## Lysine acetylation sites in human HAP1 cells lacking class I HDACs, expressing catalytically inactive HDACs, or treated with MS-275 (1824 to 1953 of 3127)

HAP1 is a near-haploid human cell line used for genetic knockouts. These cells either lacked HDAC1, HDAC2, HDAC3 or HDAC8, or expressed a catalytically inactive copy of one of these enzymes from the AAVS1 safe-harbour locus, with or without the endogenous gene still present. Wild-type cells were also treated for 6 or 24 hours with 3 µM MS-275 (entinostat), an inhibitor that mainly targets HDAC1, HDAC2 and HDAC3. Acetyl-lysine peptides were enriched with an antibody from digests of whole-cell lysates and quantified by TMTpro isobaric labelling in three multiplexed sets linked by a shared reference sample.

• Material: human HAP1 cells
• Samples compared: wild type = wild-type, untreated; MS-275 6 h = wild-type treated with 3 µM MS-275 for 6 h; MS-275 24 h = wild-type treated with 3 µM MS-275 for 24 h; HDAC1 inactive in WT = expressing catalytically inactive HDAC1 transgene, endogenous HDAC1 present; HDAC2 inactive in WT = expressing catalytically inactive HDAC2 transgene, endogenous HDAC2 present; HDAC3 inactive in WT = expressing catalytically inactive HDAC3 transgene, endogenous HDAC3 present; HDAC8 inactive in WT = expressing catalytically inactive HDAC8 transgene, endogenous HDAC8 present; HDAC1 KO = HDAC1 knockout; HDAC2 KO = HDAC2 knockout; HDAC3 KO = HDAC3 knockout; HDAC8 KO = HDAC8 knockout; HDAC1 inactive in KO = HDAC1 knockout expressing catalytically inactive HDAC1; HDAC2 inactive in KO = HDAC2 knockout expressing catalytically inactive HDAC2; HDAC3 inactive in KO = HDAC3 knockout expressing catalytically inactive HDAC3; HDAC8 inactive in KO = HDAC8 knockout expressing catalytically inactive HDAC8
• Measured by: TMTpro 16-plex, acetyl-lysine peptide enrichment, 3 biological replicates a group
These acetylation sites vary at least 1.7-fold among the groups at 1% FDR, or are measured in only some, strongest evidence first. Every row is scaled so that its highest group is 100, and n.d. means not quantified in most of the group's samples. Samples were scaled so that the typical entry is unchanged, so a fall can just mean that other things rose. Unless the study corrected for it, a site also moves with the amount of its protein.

Gene,Site,Accession,Description,wild type,MS-275 6 h,MS-275 24 h,HDAC1 inactive in WT,HDAC2 inactive in WT,HDAC3 inactive in WT,HDAC8 inactive in WT,HDAC1 KO,HDAC2 KO,HDAC3 KO,HDAC8 KO,HDAC1 inactive in KO,HDAC2 inactive in KO,HDAC3 inactive in KO,HDAC8 inactive in KO
ATAD2,K489,Q6PL18,ATPase family AAA domain-containing protein 2,65,66,71,78,82,80,70,70,59,56,71,90,100,62,71
RIOX2,K20,Q8IUF8,Ribosomal oxygenase 2,58,61,100,82,71,62,44,46,42,53,46,92,87,70,56
SAFB,K518,Q15424,Scaffold attachment factor B1,70,67,58,68,69,88,66,59,56,95,62,70,84,100,77
TLE3,K309,Q04726,Transducin-like enhancer protein 3,64,82,90,75,62,100,58,44,45,77,56,67,64,87,68
SMC3,K252,Q9UQE7,Structural maintenance of chromosomes protein 3,71,60,49,69,65,96,67,60,64,92,74,67,70,100,96
USP5,K743,P45974,Ubiquitin carboxyl-terminal hydrolase 5,81,87,79,92,84,65,85,88,100,59,80,80,78,52,74
PARVB,K24,Q9HBI1,Beta-parvin,78,92,92,82,85,78,54,48,45,58,49,65,100,71,52
HMGCS1,K330,Q01581,"Hydroxymethylglutaryl-CoA synthase, cytoplasmic",85,83,100,63,69,81,85,67,58,76,75,60,54,73,61
CAMK2D,K292,Q13557,Calcium/calmodulin-dependent protein kinase type II subunit delta,59,59,49,57,59,70,62,64,62,100,82,72,81,95,74
FKBP4,K390,Q02790,Peptidyl-prolyl cis-trans isomerase FKBP4,87,100,90,89,71,57,80,78,90,58,73,77,66,48,78
FAM83D,K300,Q9H4H8,Protein FAM83D,70,65,73,65,63,82,54,60,49,97,66,56,66,100,69
GPI,K130,P06744,Glucose-6-phosphate isomerase,97,94,89,100,91,81,94,72,78,55,78,82,77,58,75
VCL,K639,P18206,Vinculin,83,82,100,64,64,71,69,77,68,89,67,56,71,76,75
HYOU1,K685,Q9Y4L1,Hypoxia up-regulated protein 1,60,65,63,56,57,49,68,71,69,57,65,62,58,51,100
SETD2,K561,Q9BYW2,Histone-lysine N-methyltransferase SETD2,60,61,71,69,61,87,58,59,50,95,56,65,93,100,74
DDX21,K18,Q9NR30,Nucleolar RNA helicase 2,72,68,64,66,64,92,56,67,49,85,63,68,80,100,78
ZC3H7A,K186,Q8IWR0,Zinc finger CCCH domain-containing protein 7A,81,69,62,62,63,89,54,61,45,92,61,56,70,100,74
ACADS,K51,P16219,"Short-chain specific acyl-CoA dehydrogenase, mitochondrial",66,80,62,78,72,51,77,74,100,45,64,100,62,44,48
CKB,K107,P12277,Creatine kinase B-type,83,77,89,82,73,59,100,70,83,51,81,82,67,52,71
ANLN,K452,Q9NQW6,Anillin,73,60,82,59,65,71,57,60,43,87,59,59,78,100,71
TNFAIP8L2,K177,Q6P589,Tumor necrosis factor alpha-induced protein 8-like protein 2,47,58,40,59,55,71,50,51,43,81,53,60,88,100,69
TALDO1,K71,P37837,Transaldolase,79,85,88,93,86,77,85,87,100,61,84,82,73,57,77
GINS3,K207,Q9BRX5,DNA replication complex GINS protein PSF3,67,86,100,87,74,73,62,58,58,62,54,68,84,70,69
PIN4,K39,Q9Y237,Peptidyl-prolyl cis-trans isomerase NIMA-interacting 4,92,94,89,94,78,57,97,81,100,61,80,80,54,53,73
DPP3,K342,Q9NY33,Dipeptidyl peptidase 3,92,92,80,78,86,60,100,78,97,60,85,80,69,52,74
PCK2,K261,Q16822,"Phosphoenolpyruvate carboxykinase [GTP], mitochondrial",70,69,71,76,59,100,71,56,57,96,56,54,62,93,67
HNRNPAB,K330,Q99729,Heterogeneous nuclear ribonucleoprotein A/B,57,52,55,61,67,70,61,55,59,86,60,72,69,100,65
PDCD11,K1725,Q14690,Protein RRP5 homolog,60,60,60,58,60,68,63,63,62,100,66,56,64,89,66
NCOA7,K519,Q8NI08,Nuclear receptor coactivator 7,79,67,62,90,94,96,81,47,54,51,56,71,100,56,63
GLI3,K693,P10071,Transcriptional activator GLI3,71,74,67,71,61,100,56,61,51,75,57,55,67,91,69
RRP1,K267,P56182,Ribosomal RNA processing protein 1 homolog A,62,61,61,65,71,88,61,66,54,81,63,86,73,100,78
TCF20,K1444,Q9UGU0,Transcription factor 20,62,54,57,77,78,88,63,55,65,96,50,75,98,100,72
ESD,K247,P10768,S-formylglutathione hydrolase,95,95,93,100,91,63,84,67,92,52,74,96,87,51,64
ZNF280C,K282,Q8ND82,Zinc finger protein 280C,65,69,100,62,64,82,80,78,78,87,79,88,46,80,78
DHCR24,K367,Q15392,Delta(24)-sterol reductase,63,65,64,57,60,63,72,78,67,100,71,63,61,93,67
SAFB,K294,Q15424,Scaffold attachment factor B1,59,54,46,55,53,88,55,59,56,92,57,65,76,100,73
LIMA1,K518,Q9UHB6,LIM domain and actin-binding protein 1,69,78,100,66,67,66,75,74,56,47,84,72,77,56,66
ARID1A,K1819,O14497,AT-rich interactive domain-containing protein 1A,59,54,50,65,62,100,60,50,49,94,61,55,68,93,69
PRR12,K390,Q9ULL5,Proline-rich protein 12,74,63,42,79,75,94,69,74,67,95,79,82,84,100,76
PRDX1,K197,Q06830,Peroxiredoxin-1,80,83,86,68,61,72,74,74,78,100,68,60,52,85,65
ZNHIT1,K66,O43257,Zinc finger HIT domain-containing protein 1,64,80,95,82,84,67,52,53,46,54,48,67,100,66,61
ARID1A,K25,O14497,AT-rich interactive domain-containing protein 1A,59,59,52,62,59,82,53,51,50,90,58,60,74,100,64
PDLIM1,K309,O00151,PDZ and LIM domain protein 1,78,75,79,87,89,75,72,68,78,57,69,90,100,63,76
ATP5IF1,K82,Q9UII2,"ATPase inhibitor, mitochondrial",57,44,52,57,46,49,55,71,99,81,74,78,89,100,74
ANKRD11,K986,Q6UB99,Ankyrin repeat domain-containing protein 11,59,58,53,66,65,72,63,65,58,63,72,64,61,100,78
PLEC,K1401,Q15149,Plectin,88,92,81,73,70,63,100,79,75,74,94,89,46,70,60
PPIL2,K235,Q13356,RING-type E3 ubiquitin-protein ligase PPIL2,61,90,93,83,71,78,52,58,46,79,51,68,100,88,66
MED13L,K731,Q71F56,Mediator of RNA polymerase II transcription subunit 13-like,55,76,90,77,73,52,52,56,55,51,49,82,100,57,63
ZNF687,K1032,Q8N1G0,Zinc finger protein 687,47,57,43,49,51,63,59,59,54,100,55,63,58,90,61
NCL,K15,P19338,Nucleolin,70,54,42,62,59,81,57,50,40,84,55,64,83,100,62
PDCD6IP,K60,Q8WUM4,Programmed cell death 6-interacting protein,85,82,86,83,84,69,84,84,100,58,75,80,79,58,73
PHF20,K211,Q9BVI0,PHD finger protein 20,63,64,59,68,56,89,52,56,45,93,51,61,81,100,61
SMC4,K295,Q9NTJ3,Structural maintenance of chromosomes protein 4,92,94,91,97,100,73,89,91,96,69,86,93,80,57,82
CCNA2,K95,P20248,Cyclin-A2,82,72,48,73,70,88,67,69,46,95,61,63,88,100,76
NONO,K467,Q15233,Non-POU domain-containing octamer-binding protein,51,76,100,63,60,64,47,48,47,63,45,58,68,68,53
VPS35,K662,Q96QK1,Vacuolar protein sorting-associated protein 35,86,76,75,84,88,66,100,92,95,58,85,96,86,58,76
EPRS1,K148,P07814,Bifunctional glutamate/proline--tRNA ligase,90,100,84,69,72,68,74,78,88,62,71,72,73,53,73
PGK1,K323,P00558,Phosphoglycerate kinase 1,93,97,96,93,89,78,100,81,97,77,85,90,56,67,66
UTP20,K2071,O75691,Small subunit processome component 20 homolog,66,63,56,62,66,94,62,72,54,94,61,60,68,100,71
ZNF629,K260,Q9UEG4,Zinc finger protein 629,62,64,55,69,79,60,68,68,81,81,63,91,100,77,79
NOP58,K152,Q9Y2X3,Nucleolar protein 58,70,72,68,56,57,73,64,87,75,100,71,65,56,97,72
SLC25A13,K484,Q9UJS0,"Electrogenic aspartate/glutamate antiporter SLC25A13, mitochondrial",60,71,64,56,58,55,89,84,100,71,81,63,64,67,61
NOLC1,K601,Q14978,Nucleolar and coiled-body phosphoprotein 1,68,65,70,69,62,100,60,50,47,80,49,56,79,93,60
NSD2,K198,O96028,Histone-lysine N-methyltransferase NSD2,59,62,81,85,75,99,56,48,48,64,48,78,100,69,58
GART,K866,P22102,Trifunctional purine biosynthetic protein adenosine-3,95,93,100,78,74,67,78,81,85,61,79,66,69,53,76
SNRPB2,K122,P08579,U2 small nuclear ribonucleoprotein B'',61,68,100,67,62,84,52,63,58,87,52,66,87,91,77
ATOX1,K38,O00244,Copper transport protein ATOX1,92,96,100,99,85,67,97,72,88,54,76,78,69,54,64
RO60,K216,P10155,RNA-binding protein RO60,54,62,100,59,58,64,63,60,65,55,53,70,62,52,55
GPD2,K634,P43304,"Glycerol-3-phosphate dehydrogenase, mitochondrial",71,67,70,100,93,72,81,73,85,59,77,91,67,56,67
E2F2,K270,Q14209,Transcription factor E2F2,78,67,38,87,93,74,65,67,45,55,79,79,100,54,75
FOXF2,K89,Q12947,Forkhead box protein F2,73,63,45,100,93,78,64,50,57,46,60,82,84,54,66
PSMD4,K365,P55036,26S proteasome non-ATPase regulatory subunit 4,68,62,57,72,66,85,59,51,48,87,56,57,87,100,71
BCAR2,K666,Q05GC8,Transcriptional-regulating factor 1,78,73,48,100,82,72,62,69,49,70,81,85,77,83,80
GGH,K287,Q92820,Gamma-glutamyl hydrolase,49,56,51,59,64,58,65,77,100,59,74,89,95,47,48
HP1BP3,K29,Q5SSJ5,Heterochromatin protein 1-binding protein 3,66,62,53,82,78,69,60,57,83,49,67,77,100,56,69
TPX2,K476,Q9ULW0,Targeting protein for Xklp2,69,66,60,67,72,79,61,59,46,80,70,65,83,100,81
MSN,K60,P26038,Moesin,85,85,77,90,98,77,90,85,87,100,87,78,57,90,70
NPAT,K546,Q14207,Protein NPAT,57,84,100,61,49,91,48,69,49,86,47,60,90,94,50
URB1,K23,O60287,Nucleolar pre-ribosomal-associated protein 1,51,70,100,64,56,73,43,45,42,67,43,49,75,77,51
SF3A2,K101,Q15428,Splicing factor 3A subunit 2,66,57,49,62,65,61,67,60,54,89,63,63,75,100,77
AKAP8L,K423,Q9ULX6,A-kinase anchor protein 8-like,66,61,54,58,68,75,67,67,62,90,68,61,79,100,71
RPL14,K199,P50914,Large ribosomal subunit protein eL14,82,69,74,51,54,69,59,57,36,80,63,44,50,100,71
SPAG5,K41,Q96R06,Sperm-associated antigen 5,79,76,57,63,66,100,60,63,46,84,59,53,74,85,74
THYN1,K51,Q9P016,Thymocyte nuclear protein 1,68,63,74,82,85,74,74,66,83,67,73,99,100,79,54
UBA1,K838,P22314,Ubiquitin-like modifier-activating enzyme 1,83,83,87,88,95,67,87,80,100,64,74,87,69,57,78
MYH10,K945,P35580,Myosin-10,64,62,59,61,59,55,64,67,78,100,87,56,56,88,66
ZFHX4,K1787,Q86UP3,Zinc finger homeobox protein 4,71,90,91,100,88,79,62,66,58,43,62,88,98,52,85
BEND3,K137,Q5T5X7,BEN domain-containing protein 3,56,63,47,65,61,63,55,47,40,73,53,58,74,78,100
KIF4A,K794,O95239,Chromosome-associated kinesin KIF4A,62,77,100,81,79,71,55,51,51,62,47,68,70,72,65
RPL5,K276,P46777,Large ribosomal subunit protein uL18,70,68,100,76,76,67,59,65,55,68,66,66,80,69,72
GSTP1,K103,P09211,Glutathione S-transferase P,62,66,61,55,53,63,100,62,61,74,62,53,49,73,58
LMNA,K265,P02545,Prelamin-A/C,87,94,83,65,66,66,88,99,84,55,100,66,60,61,86
THUMPD3,K59,Q9BV44,tRNA (guanine(6)-N(2))-methyltransferase THUMP3,90,86,100,86,84,68,80,73,75,62,77,75,74,57,75
NAB2,K376,Q15742,NGFI-A-binding protein 2,58,67,71,68,62,66,57,49,40,80,49,52,100,79,52
SCAF1,K1249,Q9H7N4,"Splicing factor, arginine/serine-rich 19",70,69,55,61,63,80,70,78,73,100,73,69,73,93,72
STAU1,K155,O95793,Double-stranded RNA-binding protein Staufen homolog 1,80,73,63,55,54,91,53,55,45,99,55,45,61,100,75
FTSJ3,K31,Q8IY81,pre-rRNA 2'-O-ribose RNA methyltransferase FTSJ3,62,52,62,58,68,76,74,62,63,100,84,62,56,95,70
GTF3C3,K41,Q9Y5Q9,General transcription factor 3C polypeptide 3,57,53,46,57,44,100,49,48,43,70,55,48,62,71,52
ATRX,K773,P46100,Transcriptional regulator ATRX,55,63,100,79,75,59,61,46,56,45,43,81,64,55,56
PHF5A,K73,Q7RTV0,PHD finger-like domain-containing protein 5A,64,59,54,62,62,82,67,61,62,100,69,68,69,98,70
KLF16,K185,Q9BXK1,Krueppel-like factor 16,54,60,75,73,78,57,69,62,64,83,60,86,100,91,67
DYRK1A,K130,Q13627,Dual specificity tyrosine-phosphorylation-regulated kinase 1A,74,68,55,71,72,83,57,55,45,100,47,52,65,85,57
MECP2,K449,P51608,Methyl-CpG-binding protein 2,47,62,100,60,57,69,46,58,63,68,53,85,81,75,82
VCL,K992,P18206,Vinculin,68,71,100,61,61,64,65,64,55,73,65,60,57,63,62
VAPB,K131,O95292,Vesicle-associated membrane protein-associated protein B/C,61,58,60,65,65,63,63,65,68,56,72,100,72,61,74
PEBP1,K150,P30086,Phosphatidylethanolamine-binding protein 1,91,100,86,84,66,55,91,72,85,50,68,73,60,46,67
FLNA,K1486,P21333,Filamin-A,61,56,61,56,56,61,56,100,83,61,93,73,58,57,87
PRRC2B,K1443,Q5JSZ5,Protein PRRC2B,64,54,58,64,70,100,62,51,40,72,57,64,78,68,73
PGK1,K322,P00558,Phosphoglycerate kinase 1,96,97,85,83,89,71,100,81,99,74,87,81,56,69,61
EMC8,K110,O43402,ER membrane protein complex subunit 8,77,65,65,61,66,96,69,59,47,99,70,69,65,100,73
ITPK1,K17,Q13572,Inositol-tetrakisphosphate 1-kinase,70,69,100,86,85,68,71,62,63,55,57,81,88,62,63
PCK2,K88,Q16822,"Phosphoenolpyruvate carboxykinase [GTP], mitochondrial",63,60,56,64,51,86,56,49,49,100,50,47,51,89,51
RTF1,K660,Q92541,RNA polymerase-associated protein RTF1 homolog,71,77,66,65,61,41,74,76,100,51,62,57,55,41,64
PYM1,K150,Q9BRP8,Partner of Y14 and mago,62,52,51,54,54,60,62,60,65,100,66,43,48,85,65
TCOF1,K400,Q13428,Treacle protein,61,74,88,61,51,87,50,65,57,89,51,61,82,100,79
HMGCS1,K273,Q01581,"Hydroxymethylglutaryl-CoA synthase, cytoplasmic",79,77,100,60,63,94,72,63,45,65,69,56,53,69,62
ACO1,K20,P21399,Cytoplasmic aconitate hydratase,96,92,99,79,82,66,100,78,83,57,80,77,68,61,78
OCIAD2,K138,Q56VL3,OCIA domain-containing protein 2,66,67,67,65,66,57,77,61,78,73,73,77,100,88,64
PELP1,K495,Q8IZL8,"Proline-, glutamic acid- and leucine-rich protein 1",67,66,63,66,57,95,50,54,49,98,55,62,79,100,69
PRDX5,K83,P30044,"Peroxiredoxin-5, mitochondrial",78,81,76,79,75,53,100,85,95,62,75,88,63,57,71
MYC,K163,P01106,Myc proto-oncogene protein,63,64,100,72,68,75,50,45,43,48,55,68,79,59,64
ZC3H18,K635,Q86VM9,Zinc finger CCCH domain-containing protein 18,62,53,42,57,49,76,50,58,50,89,52,59,89,100,65
IKZF5,K176,Q9H5V7,Zinc finger protein Pegasus,71,58,56,62,60,100,56,44,45,90,40,56,77,90,58
DDT,K21,P30046,D-dopachrome decarboxylase,97,100,78,84,66,58,89,61,68,57,63,58,58,54,61
ALMS1,K721,Q8TCU4,Centrosome-associated protein ALMS1,80,80,58,70,61,100,72,56,47,87,60,48,68,77,62
PDCD6IP,K312,Q8WUM4,Programmed cell death 6-interacting protein,96,86,97,78,86,62,92,81,100,63,81,77,73,56,72
KMT2A,K2754,Q03164,Histone-lysine N-methyltransferase 2A,62,68,42,73,61,100,55,48,53,78,54,62,89,84,92
PDCD11,K504,Q14690,Protein RRP5 homolog,64,69,67,52,63,84,64,71,71,100,69,64,71,96,74
MNX1,K342,P50219,Motor neuron and pancreas homeobox protein 1,69,82,85,100,90,93,60,56,54,69,53,75,75,72,63
TGM4,K522,P49221,Protein-glutamine gamma-glutamyltransferase 4,92,100,82,85,80,68,87,76,89,61,73,70,59,55,70